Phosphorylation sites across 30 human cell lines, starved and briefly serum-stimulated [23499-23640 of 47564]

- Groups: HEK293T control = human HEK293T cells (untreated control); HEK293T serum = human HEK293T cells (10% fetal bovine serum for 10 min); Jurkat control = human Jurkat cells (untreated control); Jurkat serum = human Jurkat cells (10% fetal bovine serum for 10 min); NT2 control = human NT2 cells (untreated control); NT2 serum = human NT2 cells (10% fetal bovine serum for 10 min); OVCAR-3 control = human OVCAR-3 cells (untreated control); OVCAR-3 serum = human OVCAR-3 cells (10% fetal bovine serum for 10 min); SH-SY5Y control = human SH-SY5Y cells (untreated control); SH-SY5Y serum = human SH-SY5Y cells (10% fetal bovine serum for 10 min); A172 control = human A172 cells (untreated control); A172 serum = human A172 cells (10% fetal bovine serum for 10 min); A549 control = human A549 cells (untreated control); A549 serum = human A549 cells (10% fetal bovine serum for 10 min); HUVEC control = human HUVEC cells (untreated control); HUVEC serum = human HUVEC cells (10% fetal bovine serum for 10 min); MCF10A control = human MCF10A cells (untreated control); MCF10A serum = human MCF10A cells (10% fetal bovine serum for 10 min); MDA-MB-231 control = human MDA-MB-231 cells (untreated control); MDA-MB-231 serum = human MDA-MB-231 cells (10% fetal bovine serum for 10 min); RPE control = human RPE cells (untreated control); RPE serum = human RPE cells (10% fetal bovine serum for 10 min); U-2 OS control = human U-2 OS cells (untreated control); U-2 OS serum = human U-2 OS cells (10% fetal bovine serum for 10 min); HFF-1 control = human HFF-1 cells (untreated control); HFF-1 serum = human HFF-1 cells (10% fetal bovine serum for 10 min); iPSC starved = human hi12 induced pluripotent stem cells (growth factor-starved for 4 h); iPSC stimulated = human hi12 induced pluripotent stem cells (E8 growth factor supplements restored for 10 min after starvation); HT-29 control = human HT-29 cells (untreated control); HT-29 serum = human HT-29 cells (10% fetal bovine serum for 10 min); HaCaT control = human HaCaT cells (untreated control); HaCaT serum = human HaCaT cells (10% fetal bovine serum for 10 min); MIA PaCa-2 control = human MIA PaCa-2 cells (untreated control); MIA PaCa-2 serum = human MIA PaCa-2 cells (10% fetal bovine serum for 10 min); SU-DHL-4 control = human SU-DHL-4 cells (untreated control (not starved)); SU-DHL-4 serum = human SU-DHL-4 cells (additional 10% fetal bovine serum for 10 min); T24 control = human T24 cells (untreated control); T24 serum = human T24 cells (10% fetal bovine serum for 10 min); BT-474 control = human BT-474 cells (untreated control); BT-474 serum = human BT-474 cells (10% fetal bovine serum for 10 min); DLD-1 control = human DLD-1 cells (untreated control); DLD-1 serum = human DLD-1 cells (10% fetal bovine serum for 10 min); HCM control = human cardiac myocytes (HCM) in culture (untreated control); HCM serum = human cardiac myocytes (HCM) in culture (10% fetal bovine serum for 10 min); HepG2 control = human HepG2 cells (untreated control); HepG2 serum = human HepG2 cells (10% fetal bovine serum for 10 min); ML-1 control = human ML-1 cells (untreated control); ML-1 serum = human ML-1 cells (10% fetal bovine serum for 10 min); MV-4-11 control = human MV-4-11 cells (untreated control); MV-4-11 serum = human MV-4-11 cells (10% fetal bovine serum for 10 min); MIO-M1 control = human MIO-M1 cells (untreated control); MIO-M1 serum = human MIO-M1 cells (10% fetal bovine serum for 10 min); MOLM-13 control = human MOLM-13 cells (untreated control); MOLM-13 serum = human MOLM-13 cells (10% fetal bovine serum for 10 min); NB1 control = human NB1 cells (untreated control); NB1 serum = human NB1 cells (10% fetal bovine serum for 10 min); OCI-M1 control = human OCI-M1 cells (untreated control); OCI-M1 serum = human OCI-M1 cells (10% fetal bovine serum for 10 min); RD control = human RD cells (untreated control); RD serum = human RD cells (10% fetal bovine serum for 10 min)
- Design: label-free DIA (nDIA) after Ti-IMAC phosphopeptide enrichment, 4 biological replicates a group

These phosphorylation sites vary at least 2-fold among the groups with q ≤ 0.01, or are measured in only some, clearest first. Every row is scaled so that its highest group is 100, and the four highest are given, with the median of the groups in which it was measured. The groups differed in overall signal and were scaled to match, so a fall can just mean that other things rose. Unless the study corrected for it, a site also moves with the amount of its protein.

SHCBP1 S5 [Q8NEM2]: MIO-M1 control (100), MIO-M1 serum (94), T24 serum (73), T24 control (58), median of 30 (14); CHD4 T529 [Q14839]: Jurkat serum (100), OCI-M1 serum (90), Jurkat control (85), MDA-MB-231 control (79), median of 38 (24); DHX36 S2 [Q9H2U1]: OVCAR-3 serum (100), NT2 serum (83), OVCAR-3 control (64), NT2 control (51), median of 26 (26); SIPA1L3 T368 [O60292]: BT-474 control (100), A172 serum (92), MIO-M1 serum (82), BT-474 serum (80), median of 10 (79); EMSY Y510 [Q7Z589]: NB1 control (100), Jurkat control (90), NB1 serum (82), OCI-M1 control (68), median of 30 (26); FKBP4 Y220 [Q02790]: MV-4-11 serum (100), SU-DHL-4 control (74), SU-DHL-4 serum (61), MOLM-13 serum (53), median of 18 (10); PKM S406 [P14618]: RPE control (100), ML-1 control (76), DLD-1 control (69), ML-1 serum (57), median of 14 (20); UBQLN2 S23 [Q9UHD9]: HCM serum (100), HCM control (81), HFF-1 serum (76), RPE serum (37), median of 20 (10); FBXO42 S545 [Q6P3S6]: MIA PaCa-2 serum (100), ML-1 serum (92), RPE serum (61), NB1 serum (61), median of 38 (9); BCOR S488 [Q6W2J9]: HEK293T control (100), Jurkat control (63), Jurkat serum (56), SH-SY5Y control (55), median of 30 (13); GPI S22 [P06744]: HT-29 control (100), HT-29 serum (71), MIA PaCa-2 control (58), NB1 control (30), median of 16 (15); CAAP1 S94 [Q9H8G2]: SU-DHL-4 serum (100), SU-DHL-4 control (97), SH-SY5Y control (77), SH-SY5Y serum (73), median of 22 (41); MAP4K4 S823 [O95819]: HepG2 serum (100), HCM serum (90), HUVEC serum (88), HCM control (71), median of 36 (16); FANCI S1121 [Q9NVI1]: SH-SY5Y serum (100), SH-SY5Y control (98), U-2 OS control (78), U-2 OS serum (75), median of 40 (37); UBR5 S1549 [O95071]: SU-DHL-4 serum (100), MIA PaCa-2 serum (81), SU-DHL-4 control (72), MIA PaCa-2 control (60), median of 60 (29); ZCCHC3 T135 [Q9NUD5]: MOLM-13 control (100), MOLM-13 serum (46), OCI-M1 serum (22), OCI-M1 control (22), median of 8 (16); TXNL4B S132 [Q9NX01]: MOLM-13 serum (100), Jurkat control (95), Jurkat serum (89), MOLM-13 control (89), median of 36 (32); DERPC S157 [P0CG12]: HUVEC control (100), HUVEC serum (29), HT-29 control (10), BT-474 control (9), median of 10 (3).
NEK4 S563 [P51957]: HEK293T serum (100), HEK293T control (92), A549 control (87), MDA-MB-231 control (86), median of 60 (32); SENP3 S54 [Q9H4L4]: OCI-M1 serum (100), OVCAR-3 serum (97), OCI-M1 control (92), HEK293T control (70), median of 18 (28); PITHD1 T204 [Q9GZP4]: ML-1 control (100), OCI-M1 serum (89), ML-1 serum (81), OCI-M1 control (60), median of 20 (24); TNRC6A S739 [Q8NDV7]: A172 control (100), A172 serum (100), T24 serum (85), RD serum (84), median of 58 (41); DNAJC6 S112 [O75061]: OCI-M1 control (100), OCI-M1 serum (86), SH-SY5Y control (9), SH-SY5Y serum (7), median of 8 (5); GBF1 S685 [Q92538]: MIO-M1 serum (100), DLD-1 serum (19), DLD-1 control (15), MIO-M1 control (4), median of 6 (4); DSG2 S712 [Q14126]: HaCaT control (100), HaCaT serum (93), MCF10A serum (26), HepG2 serum (15), median of 14 (9); INA S464 [Q16352]: NB1 control (100), NB1 serum (89), HFF-1 control (28), SH-SY5Y serum (27), median of 14 (17); TRPM7 S1476 [Q96QT4]: MIO-M1 control (100), HFF-1 control (65), ML-1 control (59), MIO-M1 serum (51), median of 26 (17); SNTB1 T214 [Q13884]: HepG2 control (100), HepG2 serum (89), RD serum (36), RD control (26), median of 26 (7); MALT1 S135 [Q9UDY8]: HaCaT serum (100), HaCaT control (98), T24 serum (60), T24 control (43), median of 14 (6); NUP205 S1942 [Q92621]: HepG2 control (100), MIA PaCa-2 serum (93), HepG2 serum (90), NT2 serum (83), median of 60 (29); KIRREL1 Y721 [Q96J84]: MCF10A control (100), MIA PaCa-2 control (72), MCF10A serum (67), HUVEC control (47), median of 28 (28); NELFA S192 [Q9H3P2]: MV-4-11 control (100), MV-4-11 serum (66), MOLM-13 control (27), T24 control (19), median of 8 (13); RGS7 S241 [P49802]: A172 serum (100), A172 control (94), NT2 serum (37), HUVEC serum (27), median of 26 (8); MTMR1 S653 [Q13613]: SH-SY5Y control (100), SH-SY5Y serum (99), HT-29 control (94), HT-29 serum (91), median of 58 (54); ZNF185 S598 [O15231]: HUVEC serum (100), OVCAR-3 serum (81), HUVEC control (70), U-2 OS serum (54), median of 16 (12); NACA T992 [E9PAV3]: RD serum (100), RD control (95), NB1 serum (12), NB1 control (10), median of 6 (10).
PDE4B S197 [Q07343]: SH-SY5Y serum (100), SH-SY5Y control (82), NB1 control (31), RD serum (24), median of 8 (21); PTPN3 S489 [P26045]: OVCAR-3 serum (100), MCF10A control (68), OVCAR-3 control (54), MCF10A serum (52), median of 18 (8); RBM12B S280 [Q8IXT5]: OCI-M1 serum (100), RD control (97), NB1 control (95), OCI-M1 control (94), median of 60 (42); RBM12B S278 [Q8IXT5]: OCI-M1 serum (100), RD control (97), NB1 control (95), OCI-M1 control (94), median of 60 (42); PRKCH T656 [P24723]: HUVEC serum (100), HUVEC control (44), Jurkat serum (39), U-2 OS serum (13), median of 14 (5); HSPA8 T163 [P11142]: MOLM-13 serum (100), MOLM-13 control (88), MV-4-11 serum (75), MV-4-11 control (66), median of 16 (19); TLN1 S45 [Q9Y490]: HUVEC serum (100), HFF-1 serum (97), HUVEC control (93), HFF-1 control (85), median of 16 (8); FGFR3 S444 [P22607]: HepG2 serum (100), HepG2 control (69), NT2 serum (60), NT2 control (43), median of 20 (8); TRAFD1 S415 [O14545]: HaCaT control (100), HaCaT serum (93), HFF-1 control (53), OVCAR-3 control (52), median of 60 (34); MAST2 S1264 [Q6P0Q8]: A172 serum (100), A172 control (78), RD serum (76), HFF-1 serum (62), median of 38 (15); NR2C2 S55 [P49116]: U-2 OS control (100), MOLM-13 serum (94), Jurkat serum (94), MOLM-13 control (78), median of 34 (49); RBM10 S723 [P98175]: T24 control (100), NT2 control (95), HaCaT control (83), NT2 serum (81), median of 58 (38); POLR2A Y1902 [P24928]: HepG2 serum (100), HepG2 control (89), A549 serum (74), A549 control (73), median of 32 (41); TEX264 S239 [Q9Y6I9]: NB1 serum (100), NB1 control (86), HUVEC serum (73), HCM serum (56), median of 30 (14); LIG3 S242 [P49916]: HT-29 serum (100), Jurkat control (92), MIA PaCa-2 serum (89), HT-29 control (84), median of 60 (32); DBI T51 [P07108]: HepG2 serum (100), MIO-M1 control (68), BT-474 serum (63), HepG2 control (60), median of 28 (18); HINFP S398 [Q9BQA5]: DLD-1 serum (100), HEK293T control (92), MIO-M1 serum (86), HEK293T serum (81), median of 32 (27); ABLIM3 S163 [O94929]: MCF10A control (100), MCF10A serum (86), HFF-1 control (37), HUVEC control (36), median of 12 (22).
PPP1R3D S23 [O95685]: DLD-1 serum (100), HaCaT serum (76), ML-1 serum (69), MV-4-11 control (63), median of 12 (1); SND1 S426 [Q7KZF4]: ML-1 serum (100), HFF-1 control (99), HFF-1 serum (94), SU-DHL-4 control (91), median of 60 (34); YWHAZ S207 [P63104]: U-2 OS serum (100), MOLM-13 serum (97), MDA-MB-231 serum (96), MOLM-13 control (68), median of 34 (15); ATAD5 T603 [Q96QE3]: MOLM-13 control (100), MOLM-13 serum (96), iPSC stimulated (81), iPSC starved (68), median of 38 (29); ZDHHC18 S19 [Q9NUE0]: HFF-1 control (100), A549 serum (98), A549 control (97), HCM control (82), median of 60 (40); UBE2O S836 [Q9C0C9]: SH-SY5Y control (100), SH-SY5Y serum (90), HEK293T serum (85), iPSC starved (83), median of 48 (19); DNMBP S578 [Q6XZF7]: HUVEC serum (100), RPE serum (84), HFF-1 serum (58), ML-1 serum (55), median of 24 (10); GOLGA4 S71 [Q13439]: HFF-1 control (100), MCF10A control (80), HFF-1 serum (74), HT-29 control (65), median of 60 (34); SLC12A6 S96 [Q9UHW9]: RPE serum (100), A172 serum (67), T24 serum (35), U-2 OS serum (26), median of 26 (7); RB1CC1 S653 [Q8TDY2]: MIA PaCa-2 serum (100), MIA PaCa-2 control (89), SU-DHL-4 control (79), MCF10A control (72), median of 58 (35); SIRT6 S330 [Q8N6T7]: MOLM-13 control (100), MOLM-13 serum (98), SU-DHL-4 control (97), MV-4-11 control (95), median of 60 (42); PLEC S4670 [Q15149]: HFF-1 serum (100), MDA-MB-231 serum (93), HCM serum (91), MCF10A serum (67), median of 12 (30); TP53BP1 S831 [Q12888]: ML-1 serum (100), ML-1 control (96), MIO-M1 serum (81), HFF-1 control (74), median of 58 (27); ZFHX4 S2825 [Q86UP3]: T24 serum (100), HEK293T serum (58), SH-SY5Y control (57), SH-SY5Y serum (49), median of 22 (23); DHX37 S242 [Q8IY37]: A549 control (100), A549 serum (95), HepG2 serum (86), HepG2 control (76), median of 60 (34); SMCR8 S492 [Q8TEV9]: NB1 serum (100), SH-SY5Y control (100), NB1 control (95), SH-SY5Y serum (88), median of 24 (37); HP1BP3 S156 [Q5SSJ5]: T24 control (100), SU-DHL-4 control (99), HaCaT control (95), BT-474 serum (94), median of 60 (48); SAFB2 S195 [Q14151]: SH-SY5Y control (100), NT2 control (91), SH-SY5Y serum (84), NT2 serum (81), median of 58 (48).
XRCC5 S145 [P13010]: HT-29 serum (100), HT-29 control (97), DLD-1 control (89), DLD-1 serum (82), median of 56 (35); RGPD4 S1472 [Q7Z3J3]: RD control (100), RD serum (83), NT2 control (45), MOLM-13 control (40), median of 20 (25); YY1AP1 S561 [Q9H869]: NB1 control (100), iPSC starved (81), RD serum (67), MOLM-13 serum (52), median of 22 (17); DLC1 S354 [Q96QB1]: HCM serum (100), HCM control (58), HFF-1 serum (13), HFF-1 control (5), median of 8 (2); LATS1 T261 [O95835]: OVCAR-3 control (100), A172 control (69), RPE control (65), OVCAR-3 serum (61), median of 18 (12); RBM15 S365 [Q96T37]: Jurkat serum (100), Jurkat control (74), OCI-M1 control (57), U-2 OS control (38), median of 16 (5); NIBAN2 S411 [Q96TA1]: HCM control (100), HCM serum (81), RD control (4), RD serum (4), median of 14 (1); KHDRBS1 T183 [Q07666]: MOLM-13 serum (100), MOLM-13 control (81), SU-DHL-4 control (31), SU-DHL-4 serum (26), median of 12 (13); CA2 S172 [P00918]: OVCAR-3 control (100), OVCAR-3 serum (83), MCF10A serum (12), MCF10A control (12), median of 10 (8); ANKRD50 S1231 [Q9ULJ7]: HUVEC control (100), HUVEC serum (93), MIA PaCa-2 control (43), ML-1 control (36), median of 14 (26); NHSL2 T922 [Q5HYW2]: ML-1 control (100), ML-1 serum (60), HCM control (50), HCM serum (42), median of 10 (5); RAPH1 S1047 [Q70E73]: ML-1 serum (100), HCM serum (77), HFF-1 serum (45), RPE serum (28), median of 12 (8); UIMC1 S668 [Q96RL1]: T24 control (100), iPSC stimulated (100), T24 serum (93), NT2 control (76), median of 22 (17); KIF26B S1717 [Q2KJY2]: NB1 control (100), NB1 serum (86), SH-SY5Y serum (19), SH-SY5Y control (18), median of 6 (18); TNS1 S1475 [Q9HBL0]: RPE control (100), HFF-1 control (56), HCM control (45), MIO-M1 control (35), median of 8 (12); GLCCI1 S108 [Q86VQ1]: SH-SY5Y serum (100), SH-SY5Y control (83), NB1 control (49), NT2 control (48), median of 18 (21); RANBP2 S1110 [P49792]: RD control (100), RD serum (91), T24 control (91), iPSC starved (80), median of 56 (27); HDGFL2 S240 [Q7Z4V5]: HUVEC serum (100), HUVEC control (98), MIA PaCa-2 control (91), MIA PaCa-2 serum (75), median of 60 (30).
RBBP6 S770 [Q7Z6E9]: RD control (100), SU-DHL-4 serum (70), HEK293T control (67), RD serum (64), median of 54 (24); CHAF1B T433 [Q13112]: HEK293T control (100), NT2 serum (78), T24 serum (71), NT2 control (68), median of 40 (28); UBXN10 S87 [Q96LJ8]: Jurkat control (100), Jurkat serum (95), OCI-M1 serum (60), OCI-M1 control (53), median of 10 (44); E2F4 S244 [Q16254]: Jurkat control (100), MV-4-11 serum (99), Jurkat serum (84), MV-4-11 control (74), median of 56 (34); MACC1 S34 [Q6ZN28]: DLD-1 control (100), HaCaT control (41), DLD-1 serum (37), OVCAR-3 control (31), median of 14 (11); KIF20B S1588 [Q96Q89]: HaCaT serum (100), OVCAR-3 control (93), iPSC stimulated (92), HaCaT control (88), median of 34 (52); CDC42BPA S1613 [Q5VT25]: HFF-1 serum (100), HUVEC control (53), NB1 serum (48), HUVEC serum (47), median of 12 (20); APC S2469 [P25054]: U-2 OS control (100), U-2 OS serum (84), A549 control (73), A549 serum (67), median of 32 (21); IRX1 S298 [P78414]: OCI-M1 serum (100), OCI-M1 control (81), MCF10A control (5), MCF10A serum (5), median of 8 (4); USP5 S590 [P45974]: OCI-M1 control (100), NT2 serum (98), OCI-M1 serum (93), A549 serum (61), median of 42 (19); BLTP1 S1355 [Q2LD37]: T24 serum (100), HT-29 serum (61), OVCAR-3 serum (54), T24 control (36), median of 20 (13); MON1A S128 [Q86VX9]: MCF10A control (100), SU-DHL-4 serum (95), SU-DHL-4 control (94), HFF-1 control (86), median of 60 (31); CSF2RB S659 [P32927]: OCI-M1 serum (100), SU-DHL-4 control (95), OCI-M1 control (88), SU-DHL-4 serum (83), median of 8 (29); RBM12 S375 [Q9NTZ6]: SU-DHL-4 control (100), SU-DHL-4 serum (98), NT2 control (65), iPSC starved (64), median of 42 (40); NEFM S667 [P07197]: SH-SY5Y control (100), HEK293T control (69), NB1 control (34), NB1 serum (28), median of 12 (12); MAP4 S825 [P27816]: HCM serum (100), U-2 OS control (86), OVCAR-3 serum (79), MIO-M1 serum (70), median of 58 (18); IRS2 Y598 [Q9Y4H2]: NB1 control (100), NB1 serum (85), MCF10A serum (33), MCF10A control (23), median of 8 (23); TRIP11 S486 [Q15643]: HaCaT control (100), OVCAR-3 control (100), HaCaT serum (85), OVCAR-3 serum (60), median of 10 (47).
CCNK S329 [O75909]: HaCaT control (100), SU-DHL-4 serum (95), SU-DHL-4 control (77), HaCaT serum (51), median of 20 (20); PRPSAP1 S215 [Q14558]: A549 control (100), RPE control (94), HepG2 control (83), HepG2 serum (82), median of 60 (39); FSCN1 S39 [Q16658]: MIO-M1 control (100), HFF-1 serum (89), RD serum (75), MIO-M1 serum (75), median of 30 (26); TWIST1 S99 [Q15672]: SH-SY5Y control (100), SH-SY5Y serum (95), MIO-M1 control (66), MIO-M1 serum (63), median of 10 (11); SMARCA2 S316 [P51531]: HT-29 serum (100), HT-29 control (99), MOLM-13 serum (92), MOLM-13 control (85), median of 34 (28); AFF4 S180 [Q9UHB7]: MCF10A control (100), HT-29 control (91), HT-29 serum (86), HaCaT control (85), median of 60 (54); FAM117B S16 [Q6P1L5]: NT2 control (100), NT2 serum (82), MIO-M1 serum (60), MIO-M1 control (57), median of 12 (45); BCAR1 S202 [P56945]: T24 control (100), MCF10A serum (68), T24 serum (67), OVCAR-3 control (64), median of 30 (24); AAK1 S652 [Q2M2I8]: MIA PaCa-2 serum (100), HFF-1 control (77), A172 control (70), A172 serum (65), median of 16 (24); SDK2 S1982 [Q58EX2]: U-2 OS control (100), U-2 OS serum (77), A549 control (33), A549 serum (25), median of 12 (13); AATF S203 [Q9NY61]: HepG2 serum (100), HepG2 control (95), MIA PaCa-2 serum (92), A549 control (90), median of 60 (42); SUCO S1073 [Q9UBS9]: RPE serum (100), ML-1 serum (34), MDA-MB-231 serum (28), RPE control (26), median of 14 (15); RECQL S634 [P46063]: T24 control (100), U-2 OS control (84), iPSC starved (72), iPSC stimulated (59), median of 40 (35); MAP3K5 S1033 [Q99683]: MCF10A serum (100), MOLM-13 serum (51), MCF10A control (45), OCI-M1 control (33), median of 16 (15); ADAM19 S818 [Q9H013]: T24 serum (100), SU-DHL-4 control (76), SU-DHL-4 serum (66), T24 control (45), median of 22 (13); PCM1 T795 [Q15154]: SH-SY5Y control (100), MIO-M1 control (100), OCI-M1 control (85), A172 serum (84), median of 56 (52); L3MBTL2 T76 [Q969R5]: MOLM-13 serum (100), MV-4-11 serum (93), MOLM-13 control (92), MIA PaCa-2 serum (89), median of 42 (48); NKTR S325 [P30414]: NT2 serum (100), SH-SY5Y control (96), MIO-M1 serum (73), A172 control (65), median of 32 (22).
PXN S178 [P49023]: MCF10A serum (100), A172 serum (85), U-2 OS serum (51), MDA-MB-231 serum (44), median of 14 (17); EPB41L3 S91 [Q9Y2J2]: RPE control (100), MV-4-11 control (66), MV-4-11 serum (61), HUVEC control (61), median of 20 (40); SON S1051 [P18583]: HepG2 serum (100), HepG2 control (84), DLD-1 serum (65), MV-4-11 serum (64), median of 60 (31); CEP350 S1256 [Q5VT06]: HaCaT serum (100), NT2 serum (60), NT2 control (55), HEK293T control (53), median of 42 (16); ANK2 S898 [Q01484]: OVCAR-3 control (100), OVCAR-3 serum (71), SH-SY5Y control (60), SH-SY5Y serum (51), median of 16 (15); C2CD4C S74 [Q8TF44]: A172 control (100), A172 serum (82), MIA PaCa-2 serum (63), MIA PaCa-2 control (46), median of 12 (26); CRYBG3 S2277 [Q68DQ2]: HFF-1 control (100), NB1 control (60), OVCAR-3 control (56), MIO-M1 control (49), median of 30 (16); KIF5B S833 [P33176]: MDA-MB-231 control (100), T24 control (90), NB1 control (86), HCM control (83), median of 24 (32); IKBKB S672 [O14920]: MOLM-13 control (100), MOLM-13 serum (96), RPE control (81), HCM serum (76), median of 60 (45); CIC S1265 [Q96RK0]: A172 serum (100), RPE serum (97), U-2 OS serum (81), HUVEC serum (70), median of 24 (46); DGCR6L S206 [Q9BY27]: iPSC starved (100), NT2 control (85), SH-SY5Y serum (60), HUVEC serum (59), median of 28 (22); STX1A S14 [Q16623]: NB1 serum (100), NB1 control (99), SH-SY5Y serum (95), SH-SY5Y control (58), median of 20 (12); POLD3 T277 [Q15054]: OCI-M1 control (100), BT-474 control (89), HEK293T control (66), MOLM-13 control (65), median of 26 (38); SHROOM2 S152 [Q13796]: NT2 control (100), BT-474 serum (88), BT-474 control (80), DLD-1 control (59), median of 12 (30); KHNYN S10 [O15037]: HepG2 serum (100), HepG2 control (88), MCF10A control (80), MCF10A serum (64), median of 60 (27); ZMYND8 S465 [Q9ULU4]: U-2 OS serum (100), NT2 serum (84), iPSC stimulated (68), U-2 OS control (51), median of 26 (9).